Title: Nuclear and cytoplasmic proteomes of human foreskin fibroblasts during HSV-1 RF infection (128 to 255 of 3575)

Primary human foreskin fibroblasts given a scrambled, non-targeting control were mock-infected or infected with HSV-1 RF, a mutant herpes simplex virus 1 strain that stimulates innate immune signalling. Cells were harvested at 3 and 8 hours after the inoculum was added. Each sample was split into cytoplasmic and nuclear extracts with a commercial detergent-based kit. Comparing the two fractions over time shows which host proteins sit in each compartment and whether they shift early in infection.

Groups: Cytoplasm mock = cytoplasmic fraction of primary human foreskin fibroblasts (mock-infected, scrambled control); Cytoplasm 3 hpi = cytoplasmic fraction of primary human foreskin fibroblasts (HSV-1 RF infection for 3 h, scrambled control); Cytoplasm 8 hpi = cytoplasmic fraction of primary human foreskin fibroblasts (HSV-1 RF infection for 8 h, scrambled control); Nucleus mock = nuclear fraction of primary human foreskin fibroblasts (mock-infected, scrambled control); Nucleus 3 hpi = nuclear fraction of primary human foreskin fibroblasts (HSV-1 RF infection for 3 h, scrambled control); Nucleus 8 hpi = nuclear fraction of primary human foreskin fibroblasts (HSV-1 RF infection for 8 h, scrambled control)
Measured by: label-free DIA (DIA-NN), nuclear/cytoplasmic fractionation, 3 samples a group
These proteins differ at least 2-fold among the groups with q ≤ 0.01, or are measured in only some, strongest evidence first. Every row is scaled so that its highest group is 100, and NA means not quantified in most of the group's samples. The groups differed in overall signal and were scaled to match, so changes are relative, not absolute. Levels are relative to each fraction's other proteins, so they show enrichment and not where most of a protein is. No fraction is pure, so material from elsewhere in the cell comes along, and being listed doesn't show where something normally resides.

PHF5A: Cytoplasm mock = 4, Cytoplasm 3 hpi = 4, Cytoplasm 8 hpi = 8, Nucleus mock = 95, Nucleus 3 hpi = 100, Nucleus 8 hpi = 42; FUBP3: Cytoplasm mock = 8, Cytoplasm 3 hpi = 5, Cytoplasm 8 hpi = 7, Nucleus mock = 60, Nucleus 3 hpi = 100, Nucleus 8 hpi = 66; SF3A3: Cytoplasm mock = 5, Cytoplasm 3 hpi = 5, Cytoplasm 8 hpi = 9, Nucleus mock = 99, Nucleus 3 hpi = 100, Nucleus 8 hpi = 50; SNW1: Cytoplasm mock = 5, Cytoplasm 3 hpi = 6, Cytoplasm 8 hpi = 8, Nucleus mock = 100, Nucleus 3 hpi = 86, Nucleus 8 hpi = 47; ANXA4: Cytoplasm mock = 96, Cytoplasm 3 hpi = 100, Cytoplasm 8 hpi = 98, Nucleus mock = 3, Nucleus 3 hpi = 4, Nucleus 8 hpi = 6; NUP107: Cytoplasm mock = 4, Cytoplasm 3 hpi = 3, Cytoplasm 8 hpi = 4, Nucleus mock = 80, Nucleus 3 hpi = 93, Nucleus 8 hpi = 100; NOP2: Cytoplasm mock = 4, Cytoplasm 3 hpi = 4, Cytoplasm 8 hpi = 4, Nucleus mock = 85, Nucleus 3 hpi = 100, Nucleus 8 hpi = 75; SF3A1: Cytoplasm mock = 4, Cytoplasm 3 hpi = 5, Cytoplasm 8 hpi = 10, Nucleus mock = 97, Nucleus 3 hpi = 100, Nucleus 8 hpi = 49; EMG1: Cytoplasm mock = 4, Cytoplasm 3 hpi = 5, Cytoplasm 8 hpi = 8, Nucleus mock = 97, Nucleus 3 hpi = 100, Nucleus 8 hpi = 79; ZDHHC5: Cytoplasm mock = 4, Cytoplasm 3 hpi = 2, Cytoplasm 8 hpi = 3, Nucleus mock = 98, Nucleus 3 hpi = 100, Nucleus 8 hpi = 88; PML: Cytoplasm mock = 3, Cytoplasm 3 hpi = 4, Cytoplasm 8 hpi = 3, Nucleus mock = 75, Nucleus 3 hpi = 88, Nucleus 8 hpi = 100; NUP205: Cytoplasm mock = 3, Cytoplasm 3 hpi = 3, Cytoplasm 8 hpi = 3, Nucleus mock = 75, Nucleus 3 hpi = 88, Nucleus 8 hpi = 100; CAPN5: Cytoplasm mock = 4, Cytoplasm 3 hpi = 3, Cytoplasm 8 hpi = 5, Nucleus mock = 92, Nucleus 3 hpi = 100, Nucleus 8 hpi = 100; CPSF2: Cytoplasm mock = 6, Cytoplasm 3 hpi = 2, Cytoplasm 8 hpi = 6, Nucleus mock = 100, Nucleus 3 hpi = 94, Nucleus 8 hpi = 68; CDC5L: Cytoplasm mock = 3, Cytoplasm 3 hpi = 5, Cytoplasm 8 hpi = 9, Nucleus mock = 100, Nucleus 3 hpi = 89, Nucleus 8 hpi = 48; GNAI2: Cytoplasm mock = 5, Cytoplasm 3 hpi = 4, Cytoplasm 8 hpi = 6, Nucleus mock = 88, Nucleus 3 hpi = 100, Nucleus 8 hpi = 99; ZC3H14: Cytoplasm mock = 3, Cytoplasm 3 hpi = 1, Cytoplasm 8 hpi = 5, Nucleus mock = 91, Nucleus 3 hpi = 100, Nucleus 8 hpi = 75; SRSF10: Cytoplasm mock = 3, Cytoplasm 3 hpi = 5, Cytoplasm 8 hpi = 4, Nucleus mock = 74, Nucleus 3 hpi = 100, Nucleus 8 hpi = 84; SMC1A: Cytoplasm mock = 5, Cytoplasm 3 hpi = 5, Cytoplasm 8 hpi = 5, Nucleus mock = 95, Nucleus 3 hpi = 98, Nucleus 8 hpi = 100; YLPM1: Cytoplasm mock = 2, Cytoplasm 3 hpi = 3, Cytoplasm 8 hpi = 4, Nucleus mock = 91, Nucleus 3 hpi = 100, Nucleus 8 hpi = 97; RMDN3: Cytoplasm mock = 2, Cytoplasm 3 hpi = 2, Cytoplasm 8 hpi = 3, Nucleus mock = 69, Nucleus 3 hpi = 77, Nucleus 8 hpi = 100; UTP18: Cytoplasm mock = 2, Cytoplasm 3 hpi = NA, Cytoplasm 8 hpi = NA, Nucleus mock = 82, Nucleus 3 hpi = 94, Nucleus 8 hpi = 100.
GNAS: Cytoplasm mock = 5, Cytoplasm 3 hpi = 5, Cytoplasm 8 hpi = 6, Nucleus mock = 93, Nucleus 3 hpi = 98, Nucleus 8 hpi = 100; LEMD2: Cytoplasm mock = 4, Cytoplasm 3 hpi = 4, Cytoplasm 8 hpi = 6, Nucleus mock = 95, Nucleus 3 hpi = 100, Nucleus 8 hpi = 100; ENO1: Cytoplasm mock = 94, Cytoplasm 3 hpi = 92, Cytoplasm 8 hpi = 100, Nucleus mock = 5, Nucleus 3 hpi = 5, Nucleus 8 hpi = 8; MPHOSPH10: Cytoplasm mock = NA, Cytoplasm 3 hpi = NA, Cytoplasm 8 hpi = <1, Nucleus mock = 89, Nucleus 3 hpi = 100, Nucleus 8 hpi = 91; EXOSC10: Cytoplasm mock = 3, Cytoplasm 3 hpi = 2, Cytoplasm 8 hpi = 7, Nucleus mock = 100, Nucleus 3 hpi = 96, Nucleus 8 hpi = 50; ALDOA: Cytoplasm mock = 94, Cytoplasm 3 hpi = 93, Cytoplasm 8 hpi = 100, Nucleus mock = 3, Nucleus 3 hpi = 3, Nucleus 8 hpi = 6; CCAR2: Cytoplasm mock = 5, Cytoplasm 3 hpi = 5, Cytoplasm 8 hpi = 10, Nucleus mock = 100, Nucleus 3 hpi = 99, Nucleus 8 hpi = 75; NUP88: Cytoplasm mock = 5, Cytoplasm 3 hpi = 5, Cytoplasm 8 hpi = 6, Nucleus mock = 77, Nucleus 3 hpi = 86, Nucleus 8 hpi = 100; ANXA1: Cytoplasm mock = 86, Cytoplasm 3 hpi = 100, Cytoplasm 8 hpi = 91, Nucleus mock = 4, Nucleus 3 hpi = 4, Nucleus 8 hpi = 6; TPI1: Cytoplasm mock = 100, Cytoplasm 3 hpi = 95, Cytoplasm 8 hpi = 99, Nucleus mock = 4, Nucleus 3 hpi = 4, Nucleus 8 hpi = 6; PARK7: Cytoplasm mock = 87, Cytoplasm 3 hpi = 100, Cytoplasm 8 hpi = 91, Nucleus mock = 4, Nucleus 3 hpi = 3, Nucleus 8 hpi = 7; MRTO4: Cytoplasm mock = 5, Cytoplasm 3 hpi = 6, Cytoplasm 8 hpi = 9, Nucleus mock = 100, Nucleus 3 hpi = 98, Nucleus 8 hpi = 83; FARP1: Cytoplasm mock = 6, Cytoplasm 3 hpi = 5, Cytoplasm 8 hpi = 7, Nucleus mock = 93, Nucleus 3 hpi = 100, Nucleus 8 hpi = 100; FKBP2: Cytoplasm mock = 100, Cytoplasm 3 hpi = 88, Cytoplasm 8 hpi = 98, Nucleus mock = 5, Nucleus 3 hpi = 4, Nucleus 8 hpi = 6; H2AZ1/H2AZ2: Cytoplasm mock = <1, Cytoplasm 3 hpi = <1, Cytoplasm 8 hpi = 1, Nucleus mock = 52, Nucleus 3 hpi = 100, Nucleus 8 hpi = 96; TP53BP1: Cytoplasm mock = 1, Cytoplasm 3 hpi = NA, Cytoplasm 8 hpi = 7, Nucleus mock = 96, Nucleus 3 hpi = 100, Nucleus 8 hpi = 40; SGCD: Cytoplasm mock = 6, Cytoplasm 3 hpi = 5, Cytoplasm 8 hpi = 6, Nucleus mock = 72, Nucleus 3 hpi = 82, Nucleus 8 hpi = 100; FIP1L1: Cytoplasm mock = 5, Cytoplasm 3 hpi = 5, Cytoplasm 8 hpi = 8, Nucleus mock = 80, Nucleus 3 hpi = 100, Nucleus 8 hpi = 65; TMPO: Cytoplasm mock = 5, Cytoplasm 3 hpi = 5, Cytoplasm 8 hpi = 8, Nucleus mock = 85, Nucleus 3 hpi = 100, Nucleus 8 hpi = 73; PRPF4: Cytoplasm mock = 4, Cytoplasm 3 hpi = 5, Cytoplasm 8 hpi = 10, Nucleus mock = 90, Nucleus 3 hpi = 100, Nucleus 8 hpi = 44; S100A6: Cytoplasm mock = 58, Cytoplasm 3 hpi = 100, Cytoplasm 8 hpi = 79, Nucleus mock = 2, Nucleus 3 hpi = 2, Nucleus 8 hpi = 3; SNRNP40: Cytoplasm mock = 4, Cytoplasm 3 hpi = 4, Cytoplasm 8 hpi = 8, Nucleus mock = 100, Nucleus 3 hpi = 100, Nucleus 8 hpi = 45.
NOC3L: Cytoplasm mock = NA, Cytoplasm 3 hpi = NA, Cytoplasm 8 hpi = 2, Nucleus mock = 89, Nucleus 3 hpi = 100, Nucleus 8 hpi = 83; NUP188: Cytoplasm mock = 7, Cytoplasm 3 hpi = 6, Cytoplasm 8 hpi = 5, Nucleus mock = 75, Nucleus 3 hpi = 87, Nucleus 8 hpi = 100; BAG2: Cytoplasm mock = 7, Cytoplasm 3 hpi = 6, Cytoplasm 8 hpi = 5, Nucleus mock = 63, Nucleus 3 hpi = 59, Nucleus 8 hpi = 100; CAVIN3: Cytoplasm mock = 6, Cytoplasm 3 hpi = 7, Cytoplasm 8 hpi = 7, Nucleus mock = 81, Nucleus 3 hpi = 75, Nucleus 8 hpi = 100; FN1: Cytoplasm mock = 12, Cytoplasm 3 hpi = 6, Cytoplasm 8 hpi = 3, Nucleus mock = 100, Nucleus 3 hpi = 51, Nucleus 8 hpi = 67; TRPM4: Cytoplasm mock = 4, Cytoplasm 3 hpi = 2, Cytoplasm 8 hpi = 4, Nucleus mock = 88, Nucleus 3 hpi = 100, Nucleus 8 hpi = 99; RCC1: Cytoplasm mock = 7, Cytoplasm 3 hpi = 6, Cytoplasm 8 hpi = 6, Nucleus mock = 71, Nucleus 3 hpi = 85, Nucleus 8 hpi = 100; SF3A2: Cytoplasm mock = 4, Cytoplasm 3 hpi = 5, Cytoplasm 8 hpi = 12, Nucleus mock = 100, Nucleus 3 hpi = 95, Nucleus 8 hpi = 47; CPSF1: Cytoplasm mock = 4, Cytoplasm 3 hpi = 5, Cytoplasm 8 hpi = 5, Nucleus mock = 86, Nucleus 3 hpi = 100, Nucleus 8 hpi = 64; GLYR1: Cytoplasm mock = 2, Cytoplasm 3 hpi = 2, Cytoplasm 8 hpi = 4, Nucleus mock = 98, Nucleus 3 hpi = 100, Nucleus 8 hpi = 89; MTREX: Cytoplasm mock = 5, Cytoplasm 3 hpi = 6, Cytoplasm 8 hpi = 10, Nucleus mock = 99, Nucleus 3 hpi = 100, Nucleus 8 hpi = 54; MOXD1: Cytoplasm mock = 7, Cytoplasm 3 hpi = 5, Cytoplasm 8 hpi = 6, Nucleus mock = 97, Nucleus 3 hpi = 72, Nucleus 8 hpi = 100; NUP43: Cytoplasm mock = 6, Cytoplasm 3 hpi = 5, Cytoplasm 8 hpi = 5, Nucleus mock = 80, Nucleus 3 hpi = 95, Nucleus 8 hpi = 100; ALYREF: Cytoplasm mock = 3, Cytoplasm 3 hpi = 3, Cytoplasm 8 hpi = 8, Nucleus mock = 91, Nucleus 3 hpi = 100, Nucleus 8 hpi = 66; YES1: Cytoplasm mock = 5, Cytoplasm 3 hpi = 4, Cytoplasm 8 hpi = 6, Nucleus mock = 89, Nucleus 3 hpi = 96, Nucleus 8 hpi = 100; SLTM: Cytoplasm mock = 2, Cytoplasm 3 hpi = 3, Cytoplasm 8 hpi = 5, Nucleus mock = 87, Nucleus 3 hpi = 100, Nucleus 8 hpi = 92; RGPD8/RANBP2/RGPD5: Cytoplasm mock = 3, Cytoplasm 3 hpi = 3, Cytoplasm 8 hpi = 3, Nucleus mock = 82, Nucleus 3 hpi = 80, Nucleus 8 hpi = 100; INTS3: Cytoplasm mock = 5, Cytoplasm 3 hpi = 4, Cytoplasm 8 hpi = 10, Nucleus mock = 89, Nucleus 3 hpi = 100, Nucleus 8 hpi = 54; ANXA5: Cytoplasm mock = 91, Cytoplasm 3 hpi = 82, Cytoplasm 8 hpi = 100, Nucleus mock = 4, Nucleus 3 hpi = 4, Nucleus 8 hpi = 6; SMU1: Cytoplasm mock = 6, Cytoplasm 3 hpi = 8, Cytoplasm 8 hpi = 9, Nucleus mock = 100, Nucleus 3 hpi = 88, Nucleus 8 hpi = 50; SRM: Cytoplasm mock = 100, Cytoplasm 3 hpi = 95, Cytoplasm 8 hpi = 100, Nucleus mock = 4, Nucleus 3 hpi = 5, Nucleus 8 hpi = 6; STOM: Cytoplasm mock = 6, Cytoplasm 3 hpi = 7, Cytoplasm 8 hpi = 6, Nucleus mock = 95, Nucleus 3 hpi = 97, Nucleus 8 hpi = 100.
PWP2: Cytoplasm mock = 3, Cytoplasm 3 hpi = NA, Cytoplasm 8 hpi = 5, Nucleus mock = 92, Nucleus 3 hpi = 100, Nucleus 8 hpi = 95; CSTF2: Cytoplasm mock = 4, Cytoplasm 3 hpi = 6, Cytoplasm 8 hpi = 10, Nucleus mock = 94, Nucleus 3 hpi = 100, Nucleus 8 hpi = 59; RAD21: Cytoplasm mock = 4, Cytoplasm 3 hpi = 4, Cytoplasm 8 hpi = 4, Nucleus mock = 93, Nucleus 3 hpi = 97, Nucleus 8 hpi = 100; MFAP1: Cytoplasm mock = 2, Cytoplasm 3 hpi = 2, Cytoplasm 8 hpi = 6, Nucleus mock = 100, Nucleus 3 hpi = 82, Nucleus 8 hpi = 36; COQ6: Cytoplasm mock = <1, Cytoplasm 3 hpi = <1, Cytoplasm 8 hpi = NA, Nucleus mock = 75, Nucleus 3 hpi = 67, Nucleus 8 hpi = 100; CAV1: Cytoplasm mock = 6, Cytoplasm 3 hpi = 7, Cytoplasm 8 hpi = 6, Nucleus mock = 100, Nucleus 3 hpi = 98, Nucleus 8 hpi = 99; NUP85: Cytoplasm mock = 4, Cytoplasm 3 hpi = 5, Cytoplasm 8 hpi = 5, Nucleus mock = 83, Nucleus 3 hpi = 94, Nucleus 8 hpi = 100; TOP2B: Cytoplasm mock = NA, Cytoplasm 3 hpi = NA, Cytoplasm 8 hpi = 2, Nucleus mock = 96, Nucleus 3 hpi = 100, Nucleus 8 hpi = 92; MTX2: Cytoplasm mock = 1, Cytoplasm 3 hpi = 1, Cytoplasm 8 hpi = 2, Nucleus mock = 69, Nucleus 3 hpi = 86, Nucleus 8 hpi = 100; RECK: Cytoplasm mock = 6, Cytoplasm 3 hpi = 6, Cytoplasm 8 hpi = 5, Nucleus mock = 99, Nucleus 3 hpi = 87, Nucleus 8 hpi = 100; CD44: Cytoplasm mock = 7, Cytoplasm 3 hpi = 6, Cytoplasm 8 hpi = 6, Nucleus mock = 71, Nucleus 3 hpi = 80, Nucleus 8 hpi = 100; SF3B4: Cytoplasm mock = 5, Cytoplasm 3 hpi = 4, Cytoplasm 8 hpi = 8, Nucleus mock = 84, Nucleus 3 hpi = 100, Nucleus 8 hpi = 43; HNRNPDL: Cytoplasm mock = 5, Cytoplasm 3 hpi = 6, Cytoplasm 8 hpi = 6, Nucleus mock = 91, Nucleus 3 hpi = 97, Nucleus 8 hpi = 100; MBD2: Cytoplasm mock = 4, Cytoplasm 3 hpi = 6, Cytoplasm 8 hpi = 12, Nucleus mock = 96, Nucleus 3 hpi = 100, Nucleus 8 hpi = 53; EXOSC3: Cytoplasm mock = 3, Cytoplasm 3 hpi = 5, Cytoplasm 8 hpi = 8, Nucleus mock = 84, Nucleus 3 hpi = 100, Nucleus 8 hpi = 74; NOL6: Cytoplasm mock = NA, Cytoplasm 3 hpi = NA, Cytoplasm 8 hpi = 2, Nucleus mock = 86, Nucleus 3 hpi = 100, Nucleus 8 hpi = 95; SF3B6: Cytoplasm mock = 4, Cytoplasm 3 hpi = 4, Cytoplasm 8 hpi = 9, Nucleus mock = 100, Nucleus 3 hpi = 84, Nucleus 8 hpi = 42; GNB2: Cytoplasm mock = 4, Cytoplasm 3 hpi = 4, Cytoplasm 8 hpi = 5, Nucleus mock = 78, Nucleus 3 hpi = 83, Nucleus 8 hpi = 100; FABP3: Cytoplasm mock = 94, Cytoplasm 3 hpi = 96, Cytoplasm 8 hpi = 100, Nucleus mock = 5, Nucleus 3 hpi = 5, Nucleus 8 hpi = 7; CNTNAP4: Cytoplasm mock = 2, Cytoplasm 3 hpi = 2, Cytoplasm 8 hpi = 3, Nucleus mock = 86, Nucleus 3 hpi = 100, Nucleus 8 hpi = 60; DNAJC11: Cytoplasm mock = 6, Cytoplasm 3 hpi = 7, Cytoplasm 8 hpi = 7, Nucleus mock = 67, Nucleus 3 hpi = 80, Nucleus 8 hpi = 100; ATP6V0D1: Cytoplasm mock = 6, Cytoplasm 3 hpi = 6, Cytoplasm 8 hpi = 6, Nucleus mock = 92, Nucleus 3 hpi = 88, Nucleus 8 hpi = 100.
NNMT: Cytoplasm mock = 100, Cytoplasm 3 hpi = 96, Cytoplasm 8 hpi = 98, Nucleus mock = 5, Nucleus 3 hpi = 8, Nucleus 8 hpi = 9; PLPP3: Cytoplasm mock = 6, Cytoplasm 3 hpi = 6, Cytoplasm 8 hpi = 5, Nucleus mock = 100, Nucleus 3 hpi = 97, Nucleus 8 hpi = 65; RRP15: Cytoplasm mock = 2, Cytoplasm 3 hpi = 2, Cytoplasm 8 hpi = 5, Nucleus mock = 91, Nucleus 3 hpi = 100, Nucleus 8 hpi = 72; NUP62: Cytoplasm mock = 6, Cytoplasm 3 hpi = 7, Cytoplasm 8 hpi = 5, Nucleus mock = 82, Nucleus 3 hpi = 76, Nucleus 8 hpi = 100; ABCD3: Cytoplasm mock = 7, Cytoplasm 3 hpi = 8, Cytoplasm 8 hpi = 9, Nucleus mock = 87, Nucleus 3 hpi = 78, Nucleus 8 hpi = 100; CD59: Cytoplasm mock = 4, Cytoplasm 3 hpi = 3, Cytoplasm 8 hpi = 4, Nucleus mock = 95, Nucleus 3 hpi = 100, Nucleus 8 hpi = 95; NUP54: Cytoplasm mock = 6, Cytoplasm 3 hpi = 7, Cytoplasm 8 hpi = 6, Nucleus mock = 68, Nucleus 3 hpi = 78, Nucleus 8 hpi = 100; DMAP1: Cytoplasm mock = 2, Cytoplasm 3 hpi = NA, Cytoplasm 8 hpi = 9, Nucleus mock = 100, Nucleus 3 hpi = 100, Nucleus 8 hpi = 40; NUP37: Cytoplasm mock = 8, Cytoplasm 3 hpi = 7, Cytoplasm 8 hpi = 7, Nucleus mock = 83, Nucleus 3 hpi = 84, Nucleus 8 hpi = 100; RAE1: Cytoplasm mock = 7, Cytoplasm 3 hpi = 7, Cytoplasm 8 hpi = 8, Nucleus mock = 70, Nucleus 3 hpi = 87, Nucleus 8 hpi = 100; USP39: Cytoplasm mock = 5, Cytoplasm 3 hpi = 6, Cytoplasm 8 hpi = 11, Nucleus mock = 90, Nucleus 3 hpi = 100, Nucleus 8 hpi = 46; HDAC1: Cytoplasm mock = 5, Cytoplasm 3 hpi = 5, Cytoplasm 8 hpi = 9, Nucleus mock = 94, Nucleus 3 hpi = 100, Nucleus 8 hpi = 47; SMCHD1: Cytoplasm mock = 6, Cytoplasm 3 hpi = 6, Cytoplasm 8 hpi = 7, Nucleus mock = 90, Nucleus 3 hpi = 95, Nucleus 8 hpi = 100; HEXB: Cytoplasm mock = 92, Cytoplasm 3 hpi = 92, Cytoplasm 8 hpi = 100, Nucleus mock = 8, Nucleus 3 hpi = 5, Nucleus 8 hpi = 10; SAFB: Cytoplasm mock = <1, Cytoplasm 3 hpi = 1, Cytoplasm 8 hpi = 2, Nucleus mock = 99, Nucleus 3 hpi = 92, Nucleus 8 hpi = 100; SMC3: Cytoplasm mock = 7, Cytoplasm 3 hpi = 7, Cytoplasm 8 hpi = 7, Nucleus mock = 95, Nucleus 3 hpi = 96, Nucleus 8 hpi = 100; EXOSC9: Cytoplasm mock = 5, Cytoplasm 3 hpi = 6, Cytoplasm 8 hpi = 11, Nucleus mock = 100, Nucleus 3 hpi = 100, Nucleus 8 hpi = 50; WDR36: Cytoplasm mock = 1, Cytoplasm 3 hpi = <1, Cytoplasm 8 hpi = 2, Nucleus mock = 84, Nucleus 3 hpi = 100, Nucleus 8 hpi = 92; EXOSC4: Cytoplasm mock = 6, Cytoplasm 3 hpi = 7, Cytoplasm 8 hpi = 13, Nucleus mock = 83, Nucleus 3 hpi = 100, Nucleus 8 hpi = 53; NEU1: Cytoplasm mock = 6, Cytoplasm 3 hpi = 7, Cytoplasm 8 hpi = 6, Nucleus mock = 83, Nucleus 3 hpi = 94, Nucleus 8 hpi = 100; NUP58: Cytoplasm mock = 6, Cytoplasm 3 hpi = 6, Cytoplasm 8 hpi = 6, Nucleus mock = 66, Nucleus 3 hpi = 84, Nucleus 8 hpi = 100; BCAS2: Cytoplasm mock = 4, Cytoplasm 3 hpi = 5, Cytoplasm 8 hpi = 10, Nucleus mock = 100, Nucleus 3 hpi = 84, Nucleus 8 hpi = 39.
GNAI3: Cytoplasm mock = 6, Cytoplasm 3 hpi = 8, Cytoplasm 8 hpi = 7, Nucleus mock = 88, Nucleus 3 hpi = 100, Nucleus 8 hpi = 94; ASH2L: Cytoplasm mock = 5, Cytoplasm 3 hpi = 6, Cytoplasm 8 hpi = 16, Nucleus mock = 88, Nucleus 3 hpi = 100, Nucleus 8 hpi = 51; MED20: Cytoplasm mock = 6, Cytoplasm 3 hpi = 5, Cytoplasm 8 hpi = 5, Nucleus mock = 79, Nucleus 3 hpi = 100, Nucleus 8 hpi = 59; RNH1: Cytoplasm mock = 84, Cytoplasm 3 hpi = 100, Cytoplasm 8 hpi = 98, Nucleus mock = 6, Nucleus 3 hpi = 6, Nucleus 8 hpi = 7; RBBP4/RBBP7: Cytoplasm mock = 6, Cytoplasm 3 hpi = 5, Cytoplasm 8 hpi = 9, Nucleus mock = 100, Nucleus 3 hpi = 94, Nucleus 8 hpi = 49; MACROH2A1: Cytoplasm mock = 2, Cytoplasm 3 hpi = 3, Cytoplasm 8 hpi = 3, Nucleus mock = 61, Nucleus 3 hpi = 87, Nucleus 8 hpi = 100; EHMT1: Cytoplasm mock = NA, Cytoplasm 3 hpi = NA, Cytoplasm 8 hpi = 3, Nucleus mock = 100, Nucleus 3 hpi = 96, Nucleus 8 hpi = 51; SRSF9: Cytoplasm mock = 7, Cytoplasm 3 hpi = 6, Cytoplasm 8 hpi = 7, Nucleus mock = 82, Nucleus 3 hpi = 94, Nucleus 8 hpi = 100; NRF1: Cytoplasm mock = 4, Cytoplasm 3 hpi = NA, Cytoplasm 8 hpi = NA, Nucleus mock = 45, Nucleus 3 hpi = 51, Nucleus 8 hpi = 100; SOD2: Cytoplasm mock = 97, Cytoplasm 3 hpi = 93, Cytoplasm 8 hpi = 100, Nucleus mock = 5, Nucleus 3 hpi = 5, Nucleus 8 hpi = 7; GOLGA7: Cytoplasm mock = 5, Cytoplasm 3 hpi = 6, Cytoplasm 8 hpi = 6, Nucleus mock = 89, Nucleus 3 hpi = 100, Nucleus 8 hpi = 92; CORO1C: Cytoplasm mock = 8, Cytoplasm 3 hpi = 7, Cytoplasm 8 hpi = 8, Nucleus mock = 77, Nucleus 3 hpi = 95, Nucleus 8 hpi = 100; UBE2N: Cytoplasm mock = 97, Cytoplasm 3 hpi = 93, Cytoplasm 8 hpi = 100, Nucleus mock = 6, Nucleus 3 hpi = 9, Nucleus 8 hpi = 11; ATP6V0A1: Cytoplasm mock = 8, Cytoplasm 3 hpi = 9, Cytoplasm 8 hpi = 7, Nucleus mock = 94, Nucleus 3 hpi = 88, Nucleus 8 hpi = 100; ACIN1: Cytoplasm mock = 3, Cytoplasm 3 hpi = 2, Cytoplasm 8 hpi = 5, Nucleus mock = 100, Nucleus 3 hpi = 95, Nucleus 8 hpi = 84; ACTL6A: Cytoplasm mock = 7, Cytoplasm 3 hpi = 7, Cytoplasm 8 hpi = 12, Nucleus mock = 90, Nucleus 3 hpi = 100, Nucleus 8 hpi = 45; PGLS: Cytoplasm mock = 93, Cytoplasm 3 hpi = 91, Cytoplasm 8 hpi = 100, Nucleus mock = 3, Nucleus 3 hpi = 4, Nucleus 8 hpi = 4; TXN: Cytoplasm mock = 92, Cytoplasm 3 hpi = 100, Cytoplasm 8 hpi = 84, Nucleus mock = 7, Nucleus 3 hpi = 3, Nucleus 8 hpi = 7.